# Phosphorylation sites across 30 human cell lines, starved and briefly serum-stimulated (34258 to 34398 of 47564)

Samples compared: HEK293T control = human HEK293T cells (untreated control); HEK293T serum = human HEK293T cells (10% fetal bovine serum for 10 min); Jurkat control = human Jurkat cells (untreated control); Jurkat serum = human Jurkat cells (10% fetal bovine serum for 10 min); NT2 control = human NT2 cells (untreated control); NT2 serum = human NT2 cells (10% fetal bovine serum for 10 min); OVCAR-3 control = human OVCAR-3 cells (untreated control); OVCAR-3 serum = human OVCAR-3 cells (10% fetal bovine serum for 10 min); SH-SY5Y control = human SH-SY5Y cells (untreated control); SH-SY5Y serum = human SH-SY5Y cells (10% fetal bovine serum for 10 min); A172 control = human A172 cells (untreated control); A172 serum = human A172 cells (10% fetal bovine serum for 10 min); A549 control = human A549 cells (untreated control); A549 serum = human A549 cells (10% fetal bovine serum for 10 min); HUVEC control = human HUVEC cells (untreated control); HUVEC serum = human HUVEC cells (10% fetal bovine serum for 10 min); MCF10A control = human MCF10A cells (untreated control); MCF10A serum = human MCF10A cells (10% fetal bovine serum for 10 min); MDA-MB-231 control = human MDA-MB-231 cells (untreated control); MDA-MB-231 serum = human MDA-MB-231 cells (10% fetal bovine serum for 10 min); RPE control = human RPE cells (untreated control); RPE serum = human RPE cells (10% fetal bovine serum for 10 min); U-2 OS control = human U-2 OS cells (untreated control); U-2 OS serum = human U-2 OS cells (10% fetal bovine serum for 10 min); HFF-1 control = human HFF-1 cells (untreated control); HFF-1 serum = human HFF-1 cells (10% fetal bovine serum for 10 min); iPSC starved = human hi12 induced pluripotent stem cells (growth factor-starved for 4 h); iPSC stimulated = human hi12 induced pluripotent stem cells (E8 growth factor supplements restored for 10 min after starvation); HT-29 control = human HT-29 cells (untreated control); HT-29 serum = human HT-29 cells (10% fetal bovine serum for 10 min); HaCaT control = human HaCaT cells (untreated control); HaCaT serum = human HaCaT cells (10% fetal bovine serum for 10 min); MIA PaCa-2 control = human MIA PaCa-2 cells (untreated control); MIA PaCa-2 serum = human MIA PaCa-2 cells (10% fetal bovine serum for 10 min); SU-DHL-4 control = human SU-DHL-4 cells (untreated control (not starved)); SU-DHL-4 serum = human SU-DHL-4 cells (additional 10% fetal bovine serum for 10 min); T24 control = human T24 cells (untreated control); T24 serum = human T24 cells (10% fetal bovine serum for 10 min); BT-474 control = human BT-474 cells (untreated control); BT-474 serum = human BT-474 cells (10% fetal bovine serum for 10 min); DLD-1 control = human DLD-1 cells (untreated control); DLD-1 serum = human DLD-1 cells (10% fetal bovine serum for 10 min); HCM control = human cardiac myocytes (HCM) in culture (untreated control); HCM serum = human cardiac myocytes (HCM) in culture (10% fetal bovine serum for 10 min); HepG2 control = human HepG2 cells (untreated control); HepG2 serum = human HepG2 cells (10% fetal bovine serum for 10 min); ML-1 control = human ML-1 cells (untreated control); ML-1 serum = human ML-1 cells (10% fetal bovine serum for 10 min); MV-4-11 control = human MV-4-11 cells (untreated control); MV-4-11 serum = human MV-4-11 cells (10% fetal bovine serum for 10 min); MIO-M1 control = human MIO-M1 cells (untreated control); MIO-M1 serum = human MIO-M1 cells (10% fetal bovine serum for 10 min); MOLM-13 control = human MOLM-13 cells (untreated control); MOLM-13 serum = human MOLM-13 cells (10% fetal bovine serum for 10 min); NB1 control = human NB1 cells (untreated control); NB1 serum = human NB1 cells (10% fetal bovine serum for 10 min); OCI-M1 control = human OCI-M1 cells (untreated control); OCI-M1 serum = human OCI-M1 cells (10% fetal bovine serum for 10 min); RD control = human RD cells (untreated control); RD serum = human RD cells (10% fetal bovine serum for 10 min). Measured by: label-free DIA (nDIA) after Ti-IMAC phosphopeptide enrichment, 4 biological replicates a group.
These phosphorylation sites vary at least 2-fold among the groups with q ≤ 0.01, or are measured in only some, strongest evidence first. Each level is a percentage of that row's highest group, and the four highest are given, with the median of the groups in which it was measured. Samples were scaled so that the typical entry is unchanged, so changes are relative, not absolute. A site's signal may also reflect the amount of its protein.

- Trinucleotide repeat-containing gene 6B protein (TNRC6B T1596) [Q9UPQ9] [DLD-1 serum (100), RPE control (76), OVCAR-3 serum (52), DLD-1 control (46), median of 12 (40)]
- Pleckstrin homology domain-containing family A member 4 (PLEKHA4 T198) [Q9H4M7] [MIO-M1 serum (100), MIO-M1 control (<1)]
- Ubiquitin-conjugating enzyme E2 E2 (UBE2E2 S19) [Q96LR5] [OVCAR-3 serum (100), SU-DHL-4 serum (77), OVCAR-3 control (74), SU-DHL-4 control (57), median of 20 (15)]
- Oxysterol-binding protein-related protein 9 (OSBPL9 S3) [Q96SU4] [OVCAR-3 control (100), OVCAR-3 serum (78), ML-1 serum (28), T24 control (24), median of 10 (13)]
- NF-kappa-B essential modulator (IKBKG S208) [Q9Y6K9] [HCM serum (100), HCM control (76), HT-29 control (56), HT-29 serum (52), median of 14 (14)]
- Keratin, type II cytoskeletal 79 (KRT79 T347) [Q5XKE5] [MIA PaCa-2 serum (100), MIA PaCa-2 control (85), T24 serum (11), T24 control (8)]
- SH3 domain-binding protein 1 (SH3BP1 T601) [Q9Y3L3] [ML-1 control (100), HepG2 serum (84), HepG2 control (80), RD control (80), median of 6 (80)]
- Unconventional myosin-IXb (MYO9B T881) [Q13459] [SU-DHL-4 control (100), HUVEC control (59), SU-DHL-4 serum (58), HUVEC serum (38), median of 10 (32)]
- Gamma-enolase (ENO2 S141) [P09104] [NB1 control (100), NB1 serum (32), iPSC stimulated (2), iPSC starved (2)]
- Cingulin-like protein 1 (CGNL1 S476) [Q0VF96] [ML-1 serum (100), ML-1 control (70), NT2 control (24), iPSC stimulated (20), median of 10 (12)]
- 182 kDa tankyrase-1-binding protein (TNKS1BP1 T715) [Q9C0C2] [HFF-1 control (100), HFF-1 serum (<1)]
- ATP synthase F(1) complex subunit alpha, mitochondrial (ATP5F1A T48) [P25705] [HepG2 serum (100), HepG2 control (73), ML-1 serum (46), OCI-M1 serum (40), median of 14 (12)]
- WW domain-containing transcription regulator protein 1 (WWTR1 S90) [Q9GZV5] [OVCAR-3 control (100), OVCAR-3 serum (54), RD serum (24), RD control (22), median of 6 (22)]
- Golgin subfamily A member 8R (GOLGA8R S552) [I6L899] [MOLM-13 serum (100), MOLM-13 control (89), ML-1 serum (77), MV-4-11 serum (71), median of 8 (61)]
- Protein FAM167A (FAM167A S106) [Q96KS9] [NB1 control (100), NB1 serum (50), RPE control (27), MCF10A serum (11), median of 8 (10)]
- Pantothenate kinase 2, mitochondrial (PANK2 S143) [Q9BZ23] [ML-1 serum (100), ML-1 control (<1)]
- Histone-lysine N-methyltransferase 2A (KMT2A S982) [Q03164] [iPSC stimulated (100), A549 serum (71), A549 control (47), MIA PaCa-2 control (33), median of 14 (17)]
- Voltage-dependent T-type calcium channel subunit alpha-1H (CACNA1H S1103) [O95180] [ML-1 serum (100), ML-1 control (97), U-2 OS serum (78), U-2 OS control (42), median of 12 (13)]
- Unconventional myosin-X (MYO10 T1888) [Q9HD67] [MIO-M1 control (100), HCM control (30), A549 control (29), HCM serum (28), median of 20 (9)]
- NF-X1-type zinc finger protein NFXL1 (NFXL1 S41) [Q6ZNB6] [MCF10A control (100), MCF10A serum (67), RD serum (25), MDA-MB-231 serum (22), median of 8 (15)]
- Rho GTPase-activating protein 32 (ARHGAP32 S1314) [A7KAX9] [HaCaT serum (100), HT-29 serum (77), HaCaT control (57), HT-29 control (34), median of 6 (34)]
- Regulating synaptic membrane exocytosis protein 1 (RIMS1 S448) [Q86UR5] [T24 control (100), T24 serum (67), OVCAR-3 serum (48), OVCAR-3 control (44), median of 8 (15)]
- DNA repair protein REV1 (REV1 S297) [Q9UBZ9] [MIO-M1 serum (100), BT-474 control (83), HCM serum (82), RPE serum (68), median of 26 (16)]
- Histone acetyltransferase type B catalytic subunit (HAT1 S343) [O14929] [MOLM-13 serum (100), MOLM-13 control (95), Jurkat serum (86), Jurkat control (71), median of 14 (23)]
- Inositol 1,4,5-triphosphate receptor associated 1 (IRAG1 S339) [Q9Y6F6] [HFF-1 serum (100), HFF-1 control (18), HCM control (5), HCM serum (3)]
- Caskin-1 (CASKIN1 S1364) [Q8WXD9] [NB1 control (100), NB1 serum (94), SH-SY5Y control (45), BT-474 control (31), median of 10 (22)]
- B-cell CLL/lymphoma 9-like protein (BCL9L T946) [Q86UU0] [SH-SY5Y serum (100), SH-SY5Y control (1)]
- SHC-transforming protein 1 (SHC1 T393) [P29353] [NB1 serum (100), HCM serum (31), BT-474 serum (21), HUVEC serum (19), median of 8 (16)]
- Proline-serine-threonine phosphatase-interacting protein 1 (PSTPIP1 S359) [O43586] [NB1 serum (100), NB1 control (81), MV-4-11 serum (33), MV-4-11 control (23), median of 6 (23)]
- Phosphoprotein associated with glycosphingolipid-enriched microdomains 1 (PAG1 Y181) [Q9NWQ8] [MOLM-13 control (100), MOLM-13 serum (81), SU-DHL-4 serum (14), RD control (9), median of 12 (7)]
- Intercellular adhesion molecule 3 (ICAM3 Y527) [P32942] [MOLM-13 control (100), MOLM-13 serum (44), iPSC stimulated (4), iPSC starved (3), median of 6 (3)]
- Zinc finger protein 385A (ZNF385A S185) [Q96PM9] [OCI-M1 serum (100), OCI-M1 control (96), MOLM-13 control (3), MOLM-13 serum (2)]
- Spatacsin (SPG11 S1827) [Q96JI7] [HCM serum (100), HCM control (84), MOLM-13 control (25), SU-DHL-4 control (18), median of 6 (18)]
- Bridge-like lipid transfer protein family member 3B (BLTP3B Y468) [A0JNW5] [U-2 OS serum (100), U-2 OS control (<1)]
- SAM and SH3 domain-containing protein 3 (SASH3 S142) [O75995] [Jurkat serum (100), MOLM-13 control (63), MOLM-13 serum (53), Jurkat control (36), median of 8 (26)]
- Rap guanine nucleotide exchange factor 6 (RAPGEF6 S1073) [Q8TEU7] [HEK293T serum (100), Jurkat serum (96), HEK293T control (85), Jurkat control (72), median of 8 (36)]
- Filamin-C (FLNC S1980) [Q14315] [HFF-1 control (100), HFF-1 serum (62), RPE control (14), MIO-M1 control (9), median of 6 (9)]
- Zinc finger and BTB domain-containing protein 16 (ZBTB16 S197) [Q05516] [OCI-M1 serum (100), OCI-M1 control (92), MOLM-13 control (10), MOLM-13 serum (<1)]
- Transmembrane protein 131-like (TMEM131L S1321) [A2VDJ0] [SU-DHL-4 serum (100), SU-DHL-4 control (48), OVCAR-3 serum (31), MV-4-11 serum (22), median of 12 (9)]
- Nucleolar complex protein 4 homolog (NOC4L S81) [Q9BVI4] [OCI-M1 control (100), OCI-M1 serum (85), MOLM-13 control (78), MOLM-13 serum (63), median of 10 (43)]
- E3 SUMO-protein ligase NSE2 (NSMCE2 T70) [Q96MF7] [U-2 OS control (100), OCI-M1 serum (72), HEK293T control (64), OCI-M1 control (62), median of 10 (14)]
- Symplekin (SYMPK S870) [Q92797] [OCI-M1 control (100), OCI-M1 serum (81), MOLM-13 serum (75), U-2 OS control (68), median of 32 (14)]
- Guanine nucleotide exchange protein SMCR8 (SMCR8 S394) [Q8TEV9] [NB1 control (100), MCF10A control (64), MCF10A serum (45), ML-1 control (20), median of 12 (9)]
- Transcription factor HIVEP3 (HIVEP3 S1050) [Q5T1R4] [ML-1 control (100), ML-1 serum (96), SU-DHL-4 serum (85), SU-DHL-4 control (80), median of 12 (39)]
- Adenylate cyclase type 9 (ADCY9 T690) [O60503] [HepG2 control (100), OVCAR-3 control (58), HepG2 serum (39), ML-1 control (33), median of 6 (33)]
- Ubiquitin carboxyl-terminal hydrolase 42 (USP42 S499) [Q9H9J4] [HUVEC control (100), ML-1 serum (49), DLD-1 serum (44), HUVEC serum (42), median of 10 (12)]
- Ras-related protein Rab-39B (RAB39B S200) [Q96DA2] [NB1 control (100), NB1 serum (80), SU-DHL-4 control (35), SU-DHL-4 serum (33), median of 22 (17)]
- EH domain-binding protein 1 (EHBP1 S106) [Q8NDI1] [DLD-1 serum (100), HepG2 serum (42), HepG2 control (32), DLD-1 control (30), median of 12 (10)]
- Kinesin-like protein KIF2A (KIF2A S135) [O00139] [T24 control (100), T24 serum (96), Jurkat control (58), U-2 OS control (52), median of 14 (28)]
- T-box transcription factor TBX3 (TBX3 S688) [O15119] [HepG2 control (100), HFF-1 control (88), NB1 control (80), HFF-1 serum (78), median of 12 (30)]
- Deformed epidermal autoregulatory factor 1 homolog (DEAF1 T179) [O75398] [Jurkat control (100), Jurkat serum (98), MOLM-13 serum (46), MOLM-13 control (45), median of 10 (22)]
- N-acetylaspartylglutamate synthase A (RIMKLA S318) [Q8IXN7] [iPSC stimulated (100), Jurkat control (68), iPSC starved (54), SH-SY5Y control (31), median of 6 (31)]
- Rho GTPase-activating protein 21 (ARHGAP21 S338) [Q5T5U3] [HFF-1 serum (100), HCM serum (52), A172 serum (15), HFF-1 control (9), median of 6 (9)]
- Enhancer of filamentation 1 (NEDD9 Y92) [Q14511] [HepG2 serum (100), HepG2 control (93), A549 control (36), A549 serum (33), median of 16 (14)]
- Bridge-like lipid transfer protein family member 3A (BLTP3A S444) [Q6BDS2] [DLD-1 control (100), BT-474 serum (83), BT-474 control (82), HepG2 control (80), median of 20 (41)]
- NK-tumor recognition protein (NKTR Y807) [P30414] [SU-DHL-4 serum (100), MOLM-13 serum (72), SU-DHL-4 control (64), MOLM-13 control (60), median of 14 (21)]
- La-related protein 4 (LARP4 T649) [Q71RC2] [MDA-MB-231 control (100), OCI-M1 control (86), U-2 OS control (82), MOLM-13 control (41), median of 20 (24)]
- Phosphoribosylformylglycinamidine synthase (PFAS S215) [O15067] [Jurkat serum (100), SU-DHL-4 control (93), SU-DHL-4 serum (91), Jurkat control (73), median of 12 (53)]
- U3 small nucleolar RNA-interacting protein 2 (RRP9 S136) [O43818] [RD serum (100), RD control (76), U-2 OS control (31), U-2 OS serum (22), median of 10 (12)]
- Pre-mRNA-processing-splicing factor 8 (PRPF8 S1358) [Q6P2Q9] [A172 serum (100), DLD-1 control (95), RD serum (94), NT2 serum (91), median of 36 (29)]
- Oxysterol-binding protein-related protein 10 (OSBPL10 S66) [Q9BXB5] [U-2 OS serum (100), U-2 OS control (<1)]
- Kinesin-like protein KIF26B (KIF26B Y1890) [Q2KJY2] [NB1 serum (100), NB1 control (26), SH-SY5Y serum (13), HFF-1 control (4), median of 6 (4)]
- La-related protein 6 (LARP6 S348) [Q9BRS8] [HCM serum (100), HCM control (76), RD serum (57), A172 control (55), median of 12 (37)]
- Ubiquitin carboxyl-terminal hydrolase 37 (USP37 S573) [Q86T82] [MV-4-11 serum (100), MV-4-11 control (88), Jurkat control (18), MOLM-13 control (13), median of 8 (12)]
- Transcription elongation factor SPT5 (SUPT5H S666) [O00267] [MIA PaCa-2 serum (100), HepG2 control (100), HEK293T control (96), A549 control (96), median of 60 (59)]
- HAUS augmin-like complex subunit 5 (HAUS5 T85) [O94927] [OVCAR-3 serum (100), OVCAR-3 control (78), HaCaT control (9), HaCaT serum (2)]
- Potassium voltage-gated channel subfamily KQT member 1 (KCNQ1 S468) [P51787] [HT-29 control (100), DLD-1 control (73), DLD-1 serum (66), HT-29 serum (34), median of 8 (22)]
- Heat shock protein beta-1 (HSPB1 Y142) [P04792] [MIO-M1 serum (100), HCM control (25), HCM serum (22), MIO-M1 control (16), median of 6 (16)]
- Nascent polypeptide-associated complex subunit alpha, muscle-specific form (NACA T1643) [E9PAV3] [RD serum (100), RD control (86), SH-SY5Y control (5), SH-SY5Y serum (5)]
- Kinase D-interacting substrate of 220 kDa (KIDINS220 T1682) [Q9ULH0] [ML-1 serum (100), SH-SY5Y serum (97), SH-SY5Y control (74), A172 control (73), median of 12 (60)]
- Mitogen-activated protein kinase kinase kinase 21 (MAP3K21 T1012) [Q5TCX8] [MCF10A control (100), MCF10A serum (84), HEK293T serum (53), DLD-1 control (46), median of 8 (43)]
- Rho GTPase-activating protein 12 (ARHGAP12 S149) [Q8IWW6] [HT-29 control (100), HCM control (53), HT-29 serum (37), HCM serum (25), median of 14 (8)]
- Zinc finger protein 711 (ZNF711 S230) [Q9Y462] [SU-DHL-4 serum (100), SU-DHL-4 control (61), OCI-M1 serum (47), OCI-M1 control (44), median of 6 (44)]
- U2 small nuclear ribonucleoprotein auxiliary factor 35 kDa subunit-related protein 2 (ZRSR2 S384) [Q15696] [T24 control (100), T24 serum (96), HaCaT control (95), SU-DHL-4 control (84), median of 14 (29)]
- Protein SCAF11 (SCAF11 S792) [Q99590] [SH-SY5Y serum (100), MIA PaCa-2 control (4), MIA PaCa-2 serum (3), SH-SY5Y control (1)]
- Dual specificity mitogen-activated protein kinase kinase 5 (MAP2K5 S142) [Q13163] [BT-474 serum (100), NB1 serum (61), NB1 control (4), BT-474 control (2)]
- Rabankyrin-5 (ANKFY1 T573) [Q9P2R3] [MV-4-11 control (100), MV-4-11 serum (96), HaCaT control (73), T24 control (55), median of 12 (46)]
- Polyadenylate-binding protein 1 (PABPC1 T576) [P11940] [ML-1 serum (100), MOLM-13 control (66), MOLM-13 serum (60), RD serum (38), median of 8 (37)]
- Microtubule-associated protein 1A (MAP1A T1006) [P78559] [A172 serum (100), A172 control (55), U-2 OS serum (43), Jurkat serum (32), median of 6 (32)]
- Nuclear receptor corepressor 2 (NCOR2 S943) [Q9Y618] [ML-1 control (100), HUVEC control (75), T24 serum (73), DLD-1 serum (71), median of 44 (22)]
- RNA polymerase-associated protein RTF1 homolog (RTF1 S677) [Q92541] [A172 control (100), T24 serum (93), HT-29 control (30), HT-29 serum (26), median of 6 (26)]
- Ubiquitin carboxyl-terminal hydrolase CYLD (CYLD S409) [Q9NQC7] [T24 control (100), MCF10A serum (37), T24 serum (25), HFF-1 serum (20), median of 8 (20)]
- Potassium/sodium hyperpolarization-activated cyclic nucleotide-gated channel 4 (HCN4 Y1142) [Q9Y3Q4] [NT2 control (100), NT2 serum (41), NB1 control (32), NB1 serum (<1)]
- Centromere protein U (CENPU S111) [Q71F23] [SU-DHL-4 serum (100), Jurkat control (94), SU-DHL-4 control (79), SH-SY5Y serum (50), median of 16 (20)]
- Golgin-45 (BLZF1 S362) [Q9H2G9] [BT-474 control (100), BT-474 serum (74), OCI-M1 serum (58), OCI-M1 control (55), median of 10 (13)]
- Protein ELYS (AHCTF1 T1696) [Q8WYP5] [NT2 serum (100), HEK293T serum (96), iPSC stimulated (91), SH-SY5Y serum (89), median of 22 (39)]
- DNA replication licensing factor MCM4 (MCM4 S142) [P33991] [U-2 OS serum (100), SH-SY5Y serum (85), U-2 OS control (76), HEK293T serum (47), median of 16 (10)]
- Catenin delta-1 (CTNND1 T199) [O60716] [SH-SY5Y serum (100), SH-SY5Y control (1)]
- Nucleolar and spindle-associated protein 1 (NUSAP1 S243) [Q9BXS6] [HT-29 serum (100), HT-29 control (93), RD control (74), NT2 control (70), median of 8 (44)]
- Rab effector MyRIP (MYRIP T342) [Q8NFW9] [NB1 control (100), SH-SY5Y control (82), NT2 serum (59), HCM control (58), median of 12 (49)]
- RanBP2-like and GRIP domain-containing protein 4 (RGPD4 S1018) [Q7Z3J3] [Jurkat control (100), NT2 control (93), SU-DHL-4 serum (49), SU-DHL-4 control (48), median of 6 (48)]
- Transport and Golgi organization protein 1 homolog (MIA3 S1725) [Q5JRA6] [NB1 control (100), NB1 serum (93), OCI-M1 serum (87), OCI-M1 control (78), median of 6 (78)]
- Homeobox protein Nkx-3.2 (NKX3-2 S73) [P78367] [NT2 serum (100), NT2 control (89), HEK293T control (37), HEK293T serum (34), median of 8 (32)]
- Zinc finger protein 318 (ZNF318 S1396) [Q5VUA4] [RPE serum (100), HaCaT serum (57), RPE control (34), HFF-1 control (11), median of 6 (11)]
- Keratin, type I cytoskeletal 19 (KRT19 S72) [P08727] [HT-29 serum (100), HT-29 control (95), BT-474 serum (12), BT-474 control (12)]
- Thiosulfate:glutathione sulfurtransferase (TSTD1 S8) [Q8NFU3] [BT-474 control (100), BT-474 serum (82), DLD-1 control (72), OVCAR-3 control (19), median of 6 (19)]
- Microtubule-associated protein 2 (MAP2 S1802) [P11137] [SH-SY5Y control (100), SH-SY5Y serum (91), NB1 control (83), RPE control (78), median of 12 (34)]
- Proline-rich protein 14 (PRR14 S8) [Q9BWN1] [BT-474 serum (100), BT-474 control (97), HEK293T serum (72), MIO-M1 control (65), median of 34 (30)]
- Protein Daple (CCDC88C S1704) [Q9P219] [MDA-MB-231 serum (100), NB1 serum (50), MDA-MB-231 control (36), NB1 control (26), median of 6 (26)]
- FERM, ARHGEF and pleckstrin domain-containing protein 1 (FARP1 S1038) [Q9Y4F1] [ML-1 serum (100), MCF10A serum (40), HepG2 serum (22), HCM serum (21), median of 16 (10)]
- Cold shock domain-containing protein E1 (CSDE1 S482) [O75534] [Jurkat control (100), NT2 control (81), OVCAR-3 control (75), Jurkat serum (58), median of 20 (11)]
- Protein DEK (DEK S335) [P35659] [MDA-MB-231 serum (100), MDA-MB-231 control (96), MOLM-13 serum (86), MOLM-13 control (73), median of 16 (30)]
- TOX high mobility group box family member 2 (TOX2 S351) [Q96NM4] [T24 control (100), T24 serum (63), NB1 serum (34), NB1 control (24), median of 10 (6)]
- APC membrane recruitment protein 3 (AMER3 S291) [Q8N944] [NB1 control (100), SH-SY5Y control (81), NB1 serum (53), SH-SY5Y serum (37), median of 6 (37)]
- Plectin (PLEC Y4659) [Q15149] [A549 serum (100), A549 control (49), MCF10A serum (32), ML-1 serum (27), median of 14 (13)]
- Protein FAM13A (FAM13A S617) [O94988] [RD serum (100), OVCAR-3 serum (92), A549 serum (30), ML-1 serum (28), median of 20 (12)]
- Janus kinase and microtubule-interacting protein 3 (JAKMIP3 S622) [Q5VZ66] [NB1 control (100), NB1 serum (55), ML-1 control (14), ML-1 serum (6)]
- Filamin-A (FLNA Y373) [P21333] [HFF-1 control (100), T24 control (89), RD serum (83), T24 serum (68), median of 16 (35)]
- Apoptotic chromatin condensation inducer in the nucleus (ACIN1 S676) [Q9UKV3] [Jurkat control (100), Jurkat serum (76), NT2 serum (53), NT2 control (49), median of 8 (41)]
- Hairy/enhancer-of-split related with YRPW motif protein 2 (HEY2 S39) [Q9UBP5] [iPSC starved (100), iPSC stimulated (98), OVCAR-3 control (81), BT-474 control (81), median of 14 (31)]
- RNA-binding motif protein, X chromosome (RBMX S221) [P38159] [SH-SY5Y control (100), OVCAR-3 serum (77), SU-DHL-4 serum (75), OVCAR-3 control (70), median of 10 (25)]
- Forkhead box protein O3 (FOXO3 S299) [O43524] [MOLM-13 serum (100), MOLM-13 control (91), BT-474 control (25), U-2 OS control (22), median of 6 (22)]
- EF-hand calcium-binding domain-containing protein 4B (CRACR2A S501) [Q9BSW2] [MV-4-11 serum (100), MV-4-11 control (80), Jurkat control (69), Jurkat serum (56), median of 8 (7)]
- Copper transport protein ATOX1 (ATOX1 T50) [O00244] [HCM control (100), RD control (56), RD serum (52), HCM serum (35), median of 6 (35)]
- Signal transducer and activator of transcription 6 (STAT6 S583) [P42226] [MOLM-13 serum (100), MOLM-13 control (80), SU-DHL-4 control (67), SU-DHL-4 serum (54), median of 10 (20)]
- LIM domain-binding protein 1 (LDB1 S152) [Q86U70] [OCI-M1 control (100), OCI-M1 serum (69), RD serum (16), RD control (15), median of 6 (15)]
- Serine/threonine-protein kinase BRSK1 (BRSK1 T406) [Q8TDC3] [U-2 OS control (100), U-2 OS serum (67), iPSC stimulated (43), iPSC starved (1)]
- Nuclear pore complex protein Nup98-Nup96 (NUP98 S1038) [P52948] [iPSC starved (100), iPSC stimulated (65), HEK293T serum (54), T24 control (51), median of 12 (21)]
- Aldehyde dehydrogenase 1A1 (ALDH1A1 T79) [P00352] [A549 serum (100), A549 control (95), HFF-1 control (5), HFF-1 serum (2)]
- Proline-rich AKT1 substrate 1 (AKT1S1 S247) [Q96B36] [RD control (100), ML-1 control (81), ML-1 serum (79), RD serum (74), median of 6 (74)]
- Protein-tyrosine kinase 2-beta (PTK2B T842) [Q14289] [MCF10A serum (100), MCF10A control (59), MOLM-13 serum (40), MOLM-13 control (40), median of 10 (8)]
- Epidermal growth factor receptor substrate 15-like 1 (EPS15L1 S575) [Q9UBC2] [MOLM-13 serum (100), OCI-M1 serum (93), A172 control (87), NT2 serum (78), median of 12 (34)]
- NAD-dependent protein deacetylase sirtuin-2 (SIRT2 T48) [Q8IXJ6] [HCM serum (100), HCM control (66), RD control (49), MIO-M1 control (44), median of 8 (17)]
- Talin-1 (TLN1 S2338) [Q9Y490] [U-2 OS serum (100), RPE serum (86), T24 serum (74), OCI-M1 serum (56), median of 16 (18)]
- Roundabout homolog 4 (ROBO4 S938) [Q8WZ75] [HUVEC serum (100), HUVEC control (79), MDA-MB-231 control (1), MDA-MB-231 serum (1)]
- Mitochondria-eating protein (SPATA18 S509) [Q8TC71] [HFF-1 control (100), HCM control (90), HCM serum (50), MCF10A control (46), median of 10 (33)]
- Serine/arginine repetitive matrix protein 2 (SRRM2 S437) [Q9UQ35] [iPSC starved (100), MOLM-13 control (91), MIA PaCa-2 control (82), RD control (67), median of 44 (29)]
- Dystrobrevin beta (DTNB T534) [O60941] [SH-SY5Y control (100), SH-SY5Y serum (16), U-2 OS control (7), U-2 OS serum (<1)]
- C2 domain-containing protein 3 (C2CD3 T727) [Q4AC94] [OVCAR-3 control (100), OVCAR-3 serum (<1)]
- Vacuolar fusion protein MON1 homolog A (MON1A Y154) [Q86VX9] [MIA PaCa-2 control (100), MIA PaCa-2 serum (91), SH-SY5Y serum (4), SH-SY5Y control (3)]
- Histone-lysine N-methyltransferase 2A (KMT2A S3216) [Q03164] [MDA-MB-231 control (100), NB1 control (73), T24 control (70), iPSC stimulated (64), median of 12 (18)]
- LLGL scribble cell polarity complex component 2 (LLGL2 S704) [Q6P1M3] [BT-474 serum (100), BT-474 control (80), HaCaT control (19), HaCaT serum (16), median of 12 (11)]
- Far upstream element-binding protein 2 (KHSRP S392) [Q92945] [MV-4-11 control (100), MV-4-11 serum (76), MOLM-13 control (5), MOLM-13 serum (3)]
- Serine/threonine-protein kinase MRCK gamma (CDC42BPG S1495) [Q6DT37] [BT-474 control (100), BT-474 serum (84), HaCaT control (39), HaCaT serum (17), median of 6 (17)]
- RNA-binding protein 15 (RBM15 T384) [Q96T37] [MV-4-11 serum (100), MV-4-11 control (94), MOLM-13 control (64), MOLM-13 serum (40), median of 8 (11)]
- Protein ITPRID2 (ITPRID2 S273) [P28290] [HT-29 control (100), HT-29 serum (65), ML-1 control (15), HUVEC control (13), median of 10 (9)]
- Syntenin-1 (SDCBP S131) [O00560] [MCF10A control (100), MCF10A serum (68), HCM control (16), MDA-MB-231 serum (8), median of 8 (7)]
- Transcription factor SOX-9 (SOX9 S219) [P48436] [NB1 control (100), NB1 serum (1)]
- Serine/arginine repetitive matrix protein 2 (SRRM2 S1103) [Q9UQ35] [Jurkat control (100), HEK293T control (79), Jurkat serum (79), NT2 control (75), median of 60 (43)]
- Protein ARK2N (ARK2N S76) [Q96B23] [SH-SY5Y control (100), OVCAR-3 control (98), HaCaT control (83), SU-DHL-4 control (79), median of 26 (31)]
- SH2/SH3 adapter protein NCK1 (NCK1 S313) [P16333] [HUVEC control (100), OCI-M1 control (65), MOLM-13 serum (61), T24 serum (55), median of 14 (18)]